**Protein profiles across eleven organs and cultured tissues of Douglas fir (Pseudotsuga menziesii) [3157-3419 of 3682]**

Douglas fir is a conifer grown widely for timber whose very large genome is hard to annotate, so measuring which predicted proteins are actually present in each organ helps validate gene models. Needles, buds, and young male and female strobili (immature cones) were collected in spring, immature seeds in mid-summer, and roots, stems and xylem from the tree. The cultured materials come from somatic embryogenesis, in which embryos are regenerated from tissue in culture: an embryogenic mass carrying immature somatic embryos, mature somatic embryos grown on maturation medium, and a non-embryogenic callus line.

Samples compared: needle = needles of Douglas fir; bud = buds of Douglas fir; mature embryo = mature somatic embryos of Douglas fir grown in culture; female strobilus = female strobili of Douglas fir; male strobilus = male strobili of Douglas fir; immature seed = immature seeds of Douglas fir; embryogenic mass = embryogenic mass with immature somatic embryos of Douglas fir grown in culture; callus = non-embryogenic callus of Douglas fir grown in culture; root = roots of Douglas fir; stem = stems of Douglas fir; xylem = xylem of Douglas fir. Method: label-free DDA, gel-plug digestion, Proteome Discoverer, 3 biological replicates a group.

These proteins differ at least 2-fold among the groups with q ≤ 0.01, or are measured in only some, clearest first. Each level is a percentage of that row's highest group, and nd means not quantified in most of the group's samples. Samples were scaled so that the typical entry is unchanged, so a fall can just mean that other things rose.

id,description,needle,bud,mature embryo,female strobilus,male strobilus,immature seed,embryogenic mass,callus,root,stem,xylem
PSME_00035895-RA,isocitrate dehydrogenase,100,64,40,48,61,39,64,98,77,78,92
PSME_00047486-RA,"methylcrotonoyl-CoA carboxylase beta chain, mitochondrial",60,42,24,17,62,43,71,100,52,39,69
PSME_00011871-RA,FAD synthase,47,14,41,41,22,13,100,84,46,22,nd
PSME_00024192-RA,nucleolin 1,nd,57,47,100,36,nd,64,28,28,23,nd
PSME_00000558-RA,protein arginine N-methyltransferase 1.5,nd,nd,93,79,14,nd,55,nd,21,nd,100
PSME_00050767-RA,,34,nd,16,nd,7,13,27,100,17,16,nd
PSME_00027428-RA,,nd,11,nd,100,11,nd,10,nd,nd,nd,27
PSME_00018022-RA,"protein TIC 22, chloroplastic",100,30,17,23,26,12,18,14,20,37,33
PSME_00020858-RA,Sar1-family small GTPase,nd,nd,11,nd,nd,40,39,100,nd,nd,nd
PSME_00052218-RA,probable polygalacturonase non-catalytic subunit JP650,31,46,100,36,32,49,22,20,35,18,nd
PSME_00013320-RA,Coatomer subunit beta-1,100,nd,31,nd,nd,nd,12,15,nd,nd,nd
PSME_00055207-RA,heat shock cognate 70 kDa protein 2-like,51,74,61,92,100,47,74,37,92,49,58
PSME_00009529-RA,general transcriptional corepressor ssn6 isoform X1,100,39,45,36,47,53,21,35,29,33,36
PSME_00027527-RA,protein NETWORKED 1A,100,26,nd,36,nd,nd,59,nd,25,21,nd
PSME_00002631-RA,E3 ubiquitin-protein ligase UPL3-like,nd,98,39,100,57,nd,54,32,49,14,nd
PSME_00025231-RA,actin,nd,28,100,12,22,nd,18,17,14,nd,nd
PSME_00053986-RA,cinnamoyl-CoA reductase 1-like,44,nd,25,12,20,nd,52,100,37,49,59
PSME_00049880-RA,nuclear pore complex protein NUP93A,22,44,100,18,35,41,35,64,69,41,48
PSME_00004871-RA,alpha-galactosidase 1-like isoform X1,100,14,nd,90,40,nd,16,10,57,44,nd
PSME_00007653-RA,40S ribosomal protein S19-3,36,100,69,70,58,30,49,38,75,48,39
PSME_00016217-RA,putative nuclear matrix constituent protein 1-like protein isoform X2,nd,34,62,31,nd,34,9,17,nd,59,100
PSME_00014878-RA,"thioredoxin O1, mitochondrial-like isoform X1",100,44,65,13,40,18,42,72,16,35,nd
PSME_00034584-RA,serine/threonine-protein phosphatase PP1 isoform X1,17,51,55,17,22,36,61,100,39,20,nd
PSME_00001635-RA,"nucleolar GTP-binding protein, putative",78,57,25,100,nd,nd,19,nd,29,27,45
PSME_00008211-RA,histone H2A.1,16,100,22,51,nd,nd,nd,nd,nd,nd,nd
PSME_00009697-RA,RNA-binding protein 8A,28,100,57,53,48,nd,52,36,48,47,36
PSME_00055631-RA,putative germin-like protein 2-1,nd,28,nd,29,20,nd,10,nd,100,14,37
PSME_00039816-RA,DNA-binding protein DDB_G0278111-like isoform X2,12,39,21,25,37,nd,14,18,100,44,53
PSME_00000597-RA,molybdopterin biosynthesis protein CNX1,88,66,73,44,45,95,39,21,43,100,79
PSME_00007365-RA,Coatomer subunit delta,61,63,93,58,62,31,100,66,59,39,35
PSME_00008134-RA,not_annotated,45,66,64,57,66,58,100,43,12,48,92
PSME_00037078-RA,"D-amino-acid transaminase, chloroplastic",38,67,55,44,32,64,21,79,47,100,97
PSME_00050044-RA,thioredoxin H4-1,22,45,29,52,37,76,100,78,66,52,87
PSME_00055512-RA,fibrous sheath CABYR-binding protein-like isoform X2,nd,24,nd,100,48,nd,nd,18,72,nd,nd
PSME_00005305-RA,"succinate dehydrogenase subunit 6, mitochondrial",17,21,41,17,28,48,46,100,43,25,20
PSME_00002358-RA,phosphoenolpyruvate carboxykinase,nd,88,100,24,47,73,77,91,23,nd,nd
PSME_00019846-RA,endoribonuclease Dicer homolog 2a-like isoform X5,27,100,28,47,57,nd,35,20,58,21,38
PSME_00015268-RA,GDSL esterase/lipase At5g45910,nd,nd,8,nd,100,nd,7,14,nd,nd,nd
PSME_00013308-RA,BAG family molecular chaperone regulator 1,nd,20,nd,37,23,35,nd,nd,100,nd,27
PSME_00000790-RA,cullin-4,67,100,40,79,45,69,24,nd,20,60,nd
PSME_00016821-RA,40S ribosomal protein S28,52,95,69,80,100,63,65,53,72,61,31
PSME_00029203-RA,ABC transporter I family member 20 isoform X1,84,27,80,100,98,nd,58,36,28,32,nd
PSME_00015051-RA,uncharacterized membrane protein At1g16860-like,65,15,nd,nd,83,nd,100,nd,nd,nd,52
PSME_00036218-RA,RNA polymerase II-associated protein 3 isoform X2,89,12,100,nd,nd,nd,42,51,6,nd,nd
PSME_00057035-RA,BAHD acyltransferase DCR,19,nd,nd,nd,nd,nd,23,100,nd,nd,nd
PSME_00030267-RA,ribose-phosphate pyrophosphokinase 1,50,48,100,21,16,40,52,29,10,16,nd
K1HB_HUMAN,,100,nd,11,nd,nd,nd,nd,13,nd,nd,nd
PSME_00023405-RA,protein STRICTOSIDINE SYNTHASE-LIKE 6,nd,nd,28,12,81,nd,nd,nd,nd,nd,100
PSME_00000880-RA,Succinate dehydrogenase 5,nd,43,64,17,50,52,39,100,72,34,nd
PSME_00013756-RA,beta-galactosidase-like,nd,10,nd,nd,100,nd,12,nd,10,nd,nd
PSME_00023166-RA,branchpoint-bridging protein-like,nd,nd,45,nd,15,100,76,nd,nd,25,nd
PSME_00038214-RA,"ankyrin repeat domain-containing protein, chloroplastic",29,18,38,nd,nd,11,25,nd,nd,15,100
PSME_00002272-RA,hexokinase-1-like isoform X2,51,31,32,37,47,36,44,100,59,45,41
PSME_00035361-RA,late embryogenesis abundant protein EMB564-like,10,nd,100,nd,20,67,15,15,35,27,nd
PSME_00052481-RA,scopoletin glucosyltransferase,nd,nd,nd,nd,nd,nd,nd,25,nd,15,100
PSME_00004899-RA,arsenite efflux protein-like protein,nd,nd,nd,nd,nd,100,nd,nd,21,nd,11
PSME_00030199-RA,,42,100,33,64,34,36,57,27,53,38,32
PSME_00043417-RA,"probable 6-phosphogluconolactonase 4, chloroplastic-like",29,15,32,15,31,47,46,100,38,18,22
PSME_00056534-RA,aspartic proteinase nepenthesin-2-like,98,nd,nd,11,nd,nd,15,5,100,22,nd
PSME_00033160-RA,pumilio homolog 1,nd,13,100,nd,nd,44,17,59,21,24,nd
PSME_00044639-RA,40S ribosomal protein SA,40,77,76,48,58,42,66,46,45,50,100
PSME_00016578-RA,bilirubin oxidase-like,nd,nd,nd,nd,nd,nd,54,14,nd,100,14
PSME_00022143-RA,"nucleotide binding protein, putative",nd,nd,20,nd,13,21,59,16,100,21,nd
PSME_00012872-RA,Copper ion binding isoform 1,49,28,100,29,28,98,20,67,56,48,23
PSME_00048358-RA,N-carbamoylputrescine amidase,25,nd,100,nd,20,nd,24,nd,14,16,nd
PSME_00025971-RA,methionine aminopeptidase 1A,29,67,100,50,58,49,77,75,52,46,26
PSME_00019261-RA,protein RST1,100,21,28,nd,14,9,54,nd,16,nd,nd
PSME_00017488-RA,beta-galactosidase-like,nd,35,nd,100,21,nd,nd,nd,68,19,nd
PSME_00015518-RA,heat shock 22K family protein,nd,24,nd,30,26,31,12,nd,nd,nd,100
PSME_00019291-RA,"3-isopropylmalate dehydratase, small subunit",84,100,67,84,68,32,76,100,70,46,61
PSME_00022433-RA,ubiquitin carboxyl-terminal hydrolase 14,96,79,100,63,80,56,72,69,56,63,16
PSME_00028689-RA,TIP41-like protein isoform X1,nd,81,31,95,73,47,46,35,44,36,100
PSME_00025034-RA,phosphoribosylamine--glycine ligase,13,42,35,67,55,61,76,100,51,60,43
PSME_00015545-RA,"elongation factor Tu, mitochondrial-like isoform X1",64,62,60,42,51,38,100,80,68,53,60
PSME_00033350-RA,Proteasome inhibitor-related,nd,nd,100,nd,17,39,44,21,17,35,95
PSME_00020211-RA,putative glucose-6-phosphate 1-epimerase,50,72,61,65,100,61,93,63,23,62,62
PSME_00000032-RA,probable GPI-anchored adhesin-like protein PGA55 isoform X2,25,79,84,79,55,25,100,33,33,79,28
PSME_00025512-RA,cell division control protein 48 homolog D,100,54,36,40,50,31,31,19,47,46,nd
PSME_00011553-RA,26S protease regulatory subunit 7,51,82,55,53,86,69,41,62,100,55,41
PSME_00056584-RA,ataxin-3 homolog isoform X2,39,82,100,58,82,22,57,62,68,63,80
PSME_00004553-RA,polyadenylate-binding protein-interacting protein 12-like,nd,45,72,44,27,100,18,33,nd,nd,nd
PSME_00032134-RA,probable prolyl 4-hydroxylase 6,nd,45,44,nd,100,73,35,nd,86,25,nd
PSME_00042848-RA,"putative 3,4-dihydroxy-2-butanone kinase",44,38,45,39,48,67,40,37,19,45,100
PSME_00015567-RA,acid phosphatase survival protein SurE,39,77,84,71,97,nd,83,100,65,25,81
PSME_00013697-RA,oxysterol-binding protein-related protein 3A,69,86,55,98,62,39,53,27,100,54,58
PSME_00046737-RA,"aldehyde dehydrogenase family 2 member B7, mitochondrial-like",nd,nd,nd,61,32,100,16,nd,nd,nd,nd
PSME_00018579-RA,40S ribosomal protein S10-like,nd,53,100,nd,nd,41,34,14,nd,nd,nd
PSME_00050333-RA,"translocase of chloroplast 34, chloroplastic",67,81,100,72,27,81,86,31,55,28,20
PSME_00007160-RA,autophagy-related protein 3 isoform X1,nd,16,nd,nd,100,nd,14,20,50,nd,nd
PSME_00047213-RA,cell division cycle protein 48 homolog,100,57,26,35,64,30,48,21,45,44,nd
PSME_00003916-RA,26S protease regulatory subunit 8 homolog A,53,56,48,48,34,85,75,29,100,36,nd
PSME_00035421-RA,60S ribosomal protein L38,42,69,100,65,47,63,44,26,56,18,nd
PSME_00045596-RA,reticulocalbin-1,nd,45,50,52,100,26,66,23,32,nd,nd
PSME_00002377-RA,,nd,32,11,31,100,nd,17,19,31,nd,51
PSME_00001219-RA,putative formamidase C869.04 isoform X2,100,39,nd,12,nd,96,nd,nd,35,57,nd
PSME_00037499-RA,"37S ribosomal protein S9, mitochondrial",nd,91,38,71,44,18,100,59,69,17,nd
PSME_00029240-RA,acid phosphatase 1-like,nd,25,nd,100,60,nd,nd,nd,nd,nd,nd
PSME_00010664-RA,polypyrimidine tract-binding protein homolog 1-like isoform X1,53,10,88,nd,6,nd,100,26,nd,nd,nd
PSME_00033735-RA,serine carboxypeptidase-like 27,17,nd,22,nd,nd,nd,100,15,24,19,nd
PSME_00036137-RA,PI-PLC X domain-containing protein At5g67130,37,25,100,28,43,24,61,53,83,31,nd
PSME_00005866-RA,"citrate synthase, glyoxysomal",92,46,53,49,52,91,64,100,51,71,33
PSME_00024357-RA,protein arginine N-methyltransferase PRMT10,20,50,31,62,37,28,100,31,23,22,22
PSME_00056175-RA,"translocase of chloroplast 120, chloroplastic-like isoform X1",33,100,26,85,85,nd,77,16,33,20,nd
PSME_00013948-RA,fatty acyl-CoA reductase 2-like isoform X2,15,nd,100,nd,nd,9,85,79,17,nd,nd
PSME_00043687-RA,eukaryotic initiation factor 4A-8,20,20,47,38,45,48,100,88,30,50,26
PSME_00009134-RA,Ku80 family protein,nd,100,26,56,52,nd,61,39,34,nd,14
PSME_00004325-RA,transmembrane 9 superfamily member 1,nd,10,12,35,15,100,64,nd,13,nd,nd
PSME_00004036-RA,"mannosyl-oligosaccharide 1,2-alpha-mannosidase MNS1 isoform X1",nd,23,37,100,15,nd,47,nd,43,17,nd
PSME_00006949-RA,translational activator GCN1-like isoform X1,60,25,22,42,14,11,100,42,9,7,nd
PSME_00019076-RA,Uncharacterized protein TCM_025858,41,63,100,34,25,89,nd,27,23,nd,nd
PSME_00000982-RA,UPF0587 protein C1orf123,31,61,63,33,35,nd,48,100,76,40,25
PSME_00045974-RA,60S ribosomal protein L3,nd,17,nd,17,nd,100,76,nd,nd,nd,nd
PSME_00033196-RA,"acyl-coenzyme A oxidase 4, peroxisomal",32,nd,100,nd,nd,nd,14,45,nd,9,nd
PSME_00031767-RA,"Zinc finger and BTB domain-containing protein 11 isoform 2, partial",47,100,42,69,53,34,19,18,98,68,nd
PSME_00048085-RA,"acetylglutamate kinase, chloroplastic isoform X3",21,91,100,73,7,86,62,74,77,65,85
PSME_00002213-RA,NEDD8-conjugating enzyme Ubc12-like isoform X1,nd,100,40,50,nd,nd,41,30,95,44,35
PSME_00040042-RA,heat shock cognate 70 kDa protein 2,nd,nd,nd,nd,nd,100,nd,nd,13,nd,nd
PSME_00006579-RA,exportin-1,28,nd,nd,19,nd,58,100,27,nd,8,nd
PSME_00039947-RA,translation initiation factor eIF-2B subunit delta,nd,nd,100,47,33,nd,24,20,8,nd,nd
PSME_00032680-RA,late embryogenesis abundant protein D-34-like,nd,29,100,12,19,nd,nd,nd,14,nd,nd
PSME_00010569-RA,proteasome subunit alpha type-3-like,33,59,47,61,54,72,73,100,83,62,85
PSME_00052240-RA,zeatin O-glucosyltransferase-like,100,38,nd,32,35,nd,10,nd,19,48,nd
PSME_00007299-RA,vacuolar protein sorting-associated protein 2 homolog 1,26,23,nd,22,62,nd,25,42,100,27,nd
PSME_00004217-RA,"mannosyl-oligosaccharide 1,2-alpha-mannosidase MNS3 isoform X2",93,46,32,55,100,37,31,49,99,51,21
PSME_00023868-RA,ATPase family AAA domain-containing protein 3-B,100,nd,49,nd,54,nd,36,20,nd,40,nd
PSME_00017503-RA,eukaryotic translation initiation factor 4E-1-like,67,34,33,75,93,50,40,41,100,27,28
PSME_00014829-RA,isocitrate dehydrogenase,34,25,37,23,47,28,63,100,76,30,34
PSME_00000128-RA,protein RRP45A,100,90,63,33,44,nd,70,25,42,52,nd
PSME_00003315-RA,proline-rich receptor-like protein kinase PERK1,nd,nd,9,nd,15,nd,100,23,28,nd,nd
PSME_00012184-RA,kinesin-13A,41,87,36,94,39,nd,27,10,100,14,nd
PSME_00033089-RA,aldose 1-epimerase-like,38,50,27,38,74,80,83,100,30,43,78
PSME_00042516-RA,uninformative,63,nd,nd,nd,16,62,11,14,100,42,nd
PSME_00005592-RA,26S proteasome non-ATPase regulatory subunit 6,100,13,6,11,nd,52,43,18,15,nd,nd
PSME_00016820-RA,"AMP-activated kinase, gamma regulatory subunit, putative",nd,12,100,nd,nd,18,nd,42,19,nd,nd
PSME_00051101-RA,monothiol glutaredoxin-S17,38,60,40,63,100,55,21,35,59,73,78
PSME_00018524-RA,Chain A family protein,nd,nd,64,nd,nd,100,16,26,nd,nd,21
PSME_00011639-RA,LOW QUALITY PROTEIN: CO(2)-response secreted protease,nd,13,18,nd,nd,nd,23,100,18,nd,nd
PSME_00004716-RA,valine--tRNA ligase,nd,19,50,29,nd,100,54,65,36,23,20
PSME_00049020-RA,prolyl endopeptidase-like,nd,nd,94,nd,nd,nd,100,78,nd,21,nd
PSME_00018406-RA,probable carboxylesterase 15,nd,53,22,33,100,nd,nd,nd,11,45,26
PSME_00011004-RA,"cell division protein FtsZ homolog 1, chloroplastic",47,74,54,100,43,36,35,38,67,32,nd
PSME_00032996-RA,caffeic acid 3-O-methyltransferase,nd,nd,nd,nd,nd,nd,9,21,nd,nd,100
PSME_00003459-RA,"stromal 70 kDa heat shock-related protein, chloroplastic-like",35,100,54,80,88,51,54,40,49,41,33
PSME_00041607-RA,Uncharacterized protein TCM_039969,21,96,nd,14,43,nd,89,25,81,22,100
PSME_00015034-RA,UDP-sugar pyrophosphorylase,19,31,25,53,47,nd,64,40,72,46,100
PSME_00020297-RA,"acid phosphatase, putative",100,53,28,29,54,38,46,78,57,57,26
PSME_00039681-RA,Nucleotide-diphospho-sugar transferase family protein,48,21,nd,71,100,nd,27,nd,32,nd,nd
PSME_00025010-RA,"leucine--tRNA ligase, cytoplasmic",45,46,100,65,43,36,57,79,51,29,68
PSME_00024161-RA,adenosine kinase 2,45,73,14,49,69,nd,100,nd,43,18,34
PSME_00029358-RA,"1-deoxy-D-xylulose 5-phosphate reductoisomerase, chloroplastic",67,nd,nd,100,nd,nd,19,15,nd,nd,nd
PSME_00001425-RA,short-chain dehydrogenase/reductase family protein,100,32,11,39,37,58,6,16,73,7,21
PSME_00012047-RA,"dicarboxylate transporter 1, chloroplastic-like",34,27,94,60,44,53,100,16,21,48,46
PSME_00035642-RA,sucrose nonfermenting 4-like protein isoform X2,34,100,36,20,97,20,40,21,65,32,56
PSME_00025250-RA,lysM and putative peptidoglycan-binding domain-containing protein 2-like isoform X2,58,50,49,40,100,57,65,97,73,43,89
PSME_00010161-RA,kinesin-1,100,57,nd,23,23,nd,15,nd,51,nd,46
PSME_00037176-RA,peroxidase 12-like,nd,80,nd,31,nd,nd,nd,nd,100,94,13
PSME_00037279-RA,GDSL esterase/lipase At1g71691-like,nd,12,nd,nd,100,nd,11,nd,nd,nd,nd
PSME_00005403-RA,,nd,nd,nd,nd,16,nd,100,nd,25,nd,nd
PSME_00047618-RA,patellin-6,nd,34,13,46,12,nd,45,34,100,58,nd
PSME_00013000-RA,40S ribosomal protein S12-like,42,100,94,61,79,53,63,83,91,38,40
PSME_00032582-RA,long chain base biosynthesis protein 2a,70,17,88,64,nd,23,28,73,100,64,nd
PSME_00006219-RA,4-coumarate--CoA ligase-like 7,65,33,45,20,29,nd,100,52,38,33,nd
PSME_00020578-RA,cell division control protein 48 homolog E-like,nd,24,97,30,nd,100,91,21,28,nd,nd
PSME_00000143-RA,probable histone H2A.2,nd,nd,100,nd,nd,13,nd,nd,nd,nd,nd
PSME_00028415-RA,translational activator GCN1,45,30,38,41,19,52,100,40,28,18,nd
PSME_00032151-RA,probable calcium-binding protein CML50,nd,nd,100,nd,26,70,89,47,23,13,nd
PSME_00017716-RA,serine hydroxymethyltransferase 4-like,100,28,70,36,75,nd,23,14,18,16,39
PSME_00048393-RA,"tRNA pseudouridine synthase A, mitochondrial-like",nd,74,80,27,28,11,100,28,12,14,37
PSME_00049448-RA,protein EXORDIUM-like 2,nd,nd,16,nd,13,nd,100,nd,nd,nd,nd
PSME_00049066-RA,cationic peroxidase 1-like,84,nd,nd,nd,nd,nd,nd,nd,nd,20,100
PSME_00006163-RA,AAA-type ATPase family protein,51,100,30,73,90,37,52,34,82,44,38
PSME_00007503-RA,ADP-glucose pyrophosphorylase family protein,nd,22,80,100,19,32,92,73,49,33,nd
PSME_00002049-RA,E3 ubiquitin-protein ligase RGLG1-like,28,21,35,16,100,36,32,32,50,38,50
PSME_00019437-RA,"pyruvate kinase, cytosolic isozyme-like",34,88,38,100,71,86,48,99,43,54,34
PSME_00037516-RA,,94,nd,100,nd,nd,nd,11,26,nd,nd,nd
PSME_00039114-RA,,nd,nd,22,38,nd,nd,93,nd,91,nd,100
PSME_00051003-RA,heat shock cognate 70 kDa protein 2,42,74,43,100,78,44,74,47,73,52,72
PSME_00015383-RA,GDSL esterase/lipase At1g74460,nd,nd,26,41,24,nd,80,87,100,20,41
PSME_00000600-RA,COP9 signalosome complex subunit 6a,70,19,10,33,34,32,100,66,45,38,24
PSME_00026715-RA,10 kDa chaperonin-like,40,100,61,63,62,64,31,62,62,44,55
PSME_00033844-RA,"uridine kinase-like protein 1, chloroplastic",88,58,29,46,55,nd,70,55,100,71,nd
PSME_00048048-RA,probable serine/threonine-protein kinase mps1,45,nd,100,53,77,nd,60,12,32,nd,nd
PSME_00015525-RA,probable tRNA (guanine(26)-N(2))-dimethyltransferase 2,19,30,88,45,16,100,41,nd,20,6,16
PSME_00026180-RA,golgin subfamily A member 4 isoform X3,66,47,100,26,33,29,68,74,43,38,83
PSME_00003012-RA,ABC transporter C family member 2,nd,31,77,39,35,26,100,nd,22,25,nd
PSME_00002894-RA,symplekin,nd,84,62,87,56,nd,100,42,21,25,nd
PSME_00056090-RA,uncharacterized TPR repeat-containing protein At1g05150-like isoform X1,60,66,31,78,52,nd,34,40,100,52,26
PSME_00013995-RA,Methylenetetrahydrofolate reductase family protein,40,57,77,100,65,37,88,60,80,44,55
PSME_00021855-RA,7-deoxyloganetin glucosyltransferase,nd,37,100,44,83,nd,nd,nd,16,72,nd
PSME_00045762-RA,dr1-associated corepressor isoform X2,nd,56,100,12,nd,nd,20,48,nd,nd,nd
PSME_00019859-RA,alpha-galactosidase,nd,nd,nd,nd,nd,nd,30,nd,nd,nd,100
PSME_00048638-RA,peroxidase 5-like,nd,14,17,nd,21,nd,38,100,23,23,nd
PSME_00018460-RA,Plant basic secretory protein (BSP) family protein,100,nd,14,nd,nd,nd,12,20,13,53,6
PSME_00009407-RA,LOW QUALITY PROTEIN: chromatin modification-related protein eaf-1-like,nd,40,36,26,37,16,100,nd,nd,nd,nd
PSME_00011062-RA,NEDD8-activating enzyme E1 catalytic subunit,32,77,54,80,64,22,77,100,66,66,75
PSME_00001632-RA,exocyst complex component EXO70A1,50,46,26,39,37,23,35,18,100,23,nd
PSME_00020165-RA,SCY1-like protein 2,28,54,23,48,100,nd,100,27,41,40,nd
PSME_00007624-RA,N-terminal nucleophile aminohydrolases (Ntn hydrolases) superfamily protein isoform 1,40,65,54,60,60,52,43,67,56,54,100
PSME_00018062-RA,ripening regulated protein DDTFR8,64,67,65,45,100,43,25,57,66,69,59
PSME_00034306-RA,"yth domain-containing protein, putative",nd,28,100,nd,68,nd,100,20,15,56,nd
PSME_00019615-RA,DNA polymerase alpha subunit B,67,100,nd,73,82,nd,31,29,47,83,57
PSME_00009133-RA,ATP-dependent DNA helicase 2 subunit KU80,nd,100,33,43,20,nd,43,20,31,16,nd
PSME_00007587-RA,probable aldo-keto reductase 1-like,100,nd,nd,nd,20,nd,nd,nd,nd,nd,nd
PSME_00017345-RA,oxysterol-binding protein-related protein 4C-like isoform X1,nd,nd,93,nd,100,20,nd,nd,nd,nd,nd
PSME_00027950-RA,uridine 5'-monophosphate synthase,50,74,53,62,87,30,60,100,48,61,56
PSME_00057055-RA,LOW QUALITY PROTEIN: H/ACA ribonucleoprotein complex subunit 4-like,41,nd,10,nd,nd,17,100,nd,nd,nd,nd
PSME_00006540-RA,MICOS complex subunit Mic10,37,38,37,37,44,38,53,100,38,55,70
PSME_00034521-RA,terpene synthase 10-like,nd,10,nd,100,nd,nd,nd,nd,nd,nd,nd
PSME_00033129-RA,phosphoinositide phospholipase C 2,6,41,27,40,31,nd,17,66,100,52,nd
PSME_00000085-RA,DNA polymerase epsilon subunit C,nd,100,33,59,nd,nd,15,nd,16,48,nd
PSME_00015001-RA,villin-3,24,63,99,100,53,35,36,31,83,39,85
PSME_00016529-RA,probable LRR receptor-like serine/threonine-protein kinase At5g48740-like isoform X1,nd,nd,nd,nd,nd,nd,nd,15,17,nd,100
PSME_00056337-RA,splicing factor 3B subunit 1,38,64,81,38,98,45,100,35,16,100,nd
PSME_00007666-RA,40S ribosomal protein S20-2-like,46,100,53,57,66,41,43,34,85,52,57
PSME_00005306-RA,"aconitate hydratase, cytoplasmic",100,40,55,40,66,57,77,90,59,70,56
PSME_00019784-RA,"protein TOC75-3, chloroplastic-like",100,85,72,96,59,nd,77,41,37,69,30
PSME_00032881-RA,lysosomal beta glucosidase-like,42,96,74,49,40,47,88,85,53,34,100
PSME_00017209-RA,cyclin-dependent kinases regulatory subunit 1,nd,100,nd,33,88,nd,15,nd,nd,11,9
PSME_00027111-RA,probable xyloglucan endotransglucosylase/hydrolase protein B,nd,100,25,77,nd,nd,30,86,51,nd,nd
PSME_00023563-RA,"Core-2/I-branching beta-1,6-N-acetylglucosaminyltransferase family protein",nd,22,nd,43,100,nd,17,nd,13,10,nd
PSME_00050277-RA,Peptidyl-prolyl cis-trans isomerase Pin1,19,100,62,17,61,nd,74,28,85,19,nd
PSME_00018420-RA,"pentatricopeptide repeat-containing protein At1g26460, mitochondrial",82,71,37,40,45,40,52,100,45,39,18
PSME_00010581-RA,nardilysin,100,19,14,65,34,55,82,80,41,40,nd
PSME_00005491-RA,ubiquitin carboxyl-terminal hydrolase 6,51,52,59,33,63,31,44,45,100,35,42
PSME_00011426-RA,SUN domain-containing protein 3 isoform X1,19,53,51,17,81,27,70,45,55,58,100
PSME_00017062-RA,,nd,24,28,94,53,21,93,99,100,29,44
PSME_00006970-RA,eukaryotic peptide chain release factor subunit 1-3,100,nd,17,nd,nd,nd,21,nd,nd,nd,nd
PSME_00044990-RA,L-ascorbate oxidase,nd,nd,nd,nd,nd,nd,nd,100,21,nd,nd
PSME_00008761-RA,proline-rich receptor-like protein kinase PERK2,nd,22,85,nd,22,nd,100,51,26,nd,nd
PSME_00048240-RA,cytochrome P450 71A1-like,100,nd,39,nd,nd,49,65,76,53,19,nd
PSME_00032385-RA,neutral alpha-glucosidase C-like,nd,23,30,nd,nd,nd,69,23,100,nd,nd
PSME_00014907-RA,casein kinase I isoform delta-like,17,73,87,73,59,nd,100,27,37,49,nd
PSME_00003922-RA,serine carboxypeptidase 1,100,nd,33,nd,nd,63,55,69,51,22,nd
PSME_00047097-RA,Acyl-activating enzyme 7,85,61,87,67,22,100,57,91,43,80,24
PSME_00029357-RA,RNA-binding protein 24-B,nd,nd,54,nd,nd,35,100,20,nd,nd,nd
PSME_00028583-RA,60S ribosomal protein L38,66,78,100,75,35,56,64,22,65,nd,nd
PSME_00040080-RA,protein ELC-like,33,57,22,47,100,20,37,22,36,75,41
PSME_00006796-RA,U2 small nuclear ribonucleoprotein B'',nd,83,100,63,49,36,48,43,38,50,nd
PSME_00049674-RA,alkaline/neutral invertase CINV2-like,nd,41,25,64,46,27,20,nd,100,nd,nd
PSME_00053040-RA,60S ribosomal L12-like protein,48,100,51,79,90,46,51,42,89,62,55
PSME_00031061-RA,"outer envelope pore protein 37, chloroplastic",86,80,45,46,100,52,37,33,70,35,44
PSME_00006759-RA,short-chain dehydrogenase reductase 2a,nd,nd,nd,36,nd,nd,nd,23,nd,100,29
PSME_00001519-RA,beta-glucosidase 24-like,nd,nd,9,nd,18,nd,46,100,nd,nd,nd
PSME_00056352-RA,probable prefoldin subunit 2,nd,63,42,31,27,35,20,17,82,61,100
PSME_00035373-RA,Olee1-like protein,nd,51,14,75,58,100,73,nd,72,43,nd
PSME_00056852-RA,trafficking protein particle complex subunit 12,100,19,54,44,52,nd,27,64,47,nd,53
PSME_00028919-RA,probable signal peptidase complex subunit 2,73,20,nd,45,82,100,39,12,22,32,28
PSME_00006951-RA,translational activator GCN1,73,63,28,81,47,79,100,49,73,49,nd
PSME_00042227-RA,"cytochrome c1-2, heme protein, mitochondrial",40,37,28,nd,nd,64,39,22,nd,100,99
PSME_00000943-RA,probable eukaryotic translation initiation factor 5-1,12,100,46,nd,21,59,79,nd,47,nd,nd
PSME_00003741-RA,mitochondrial outer membrane import complex protein METAXIN,22,44,59,52,85,100,85,56,25,48,nd
PSME_00008887-RA,probable mitochondrial-processing peptidase subunit beta,98,39,41,52,74,88,77,100,83,74,46
PSME_00011211-RA,eukaryotic translation initiation factor 3 subunit E-like,10,21,nd,39,13,nd,100,10,nd,nd,nd
PSME_00033311-RA,eukaryotic translation initiation factor 3 subunit K,32,54,61,51,52,62,100,77,55,16,40
PSME_00032288-RA,mitochondrial import inner membrane translocase subunit TIM44-2,74,100,61,91,88,26,60,23,31,nd,nd
PSME_00035998-RA,ras-related protein Rab11C,21,29,67,45,63,91,100,86,96,46,56
PSME_00035113-RA,ELAV-like protein 1 isoform X2,nd,99,nd,81,39,nd,100,46,26,73,nd
PSME_00033403-RA,"grpE protein homolog, mitochondrial isoform X1",82,100,86,72,68,21,79,97,44,37,74
PSME_00005174-RA,phosphoenolpyruvate carboxykinase,nd,24,83,31,14,55,100,nd,nd,nd,nd
PSME_00025182-RA,"Mitochondrial glycoprotein family protein, putative isoform 1",55,59,74,nd,24,nd,100,28,18,nd,nd
PSME_00006340-RA,"Nucleic acid-binding, OB-fold-like protein",33,37,73,30,71,100,36,39,20,46,71
PSME_00027325-RA,alanine--tRNA ligase-like,66,76,89,39,25,61,100,nd,27,23,nd
PSME_00042215-RA,40S ribosomal protein S6-like isoform X2,nd,43,37,77,26,100,73,nd,35,nd,nd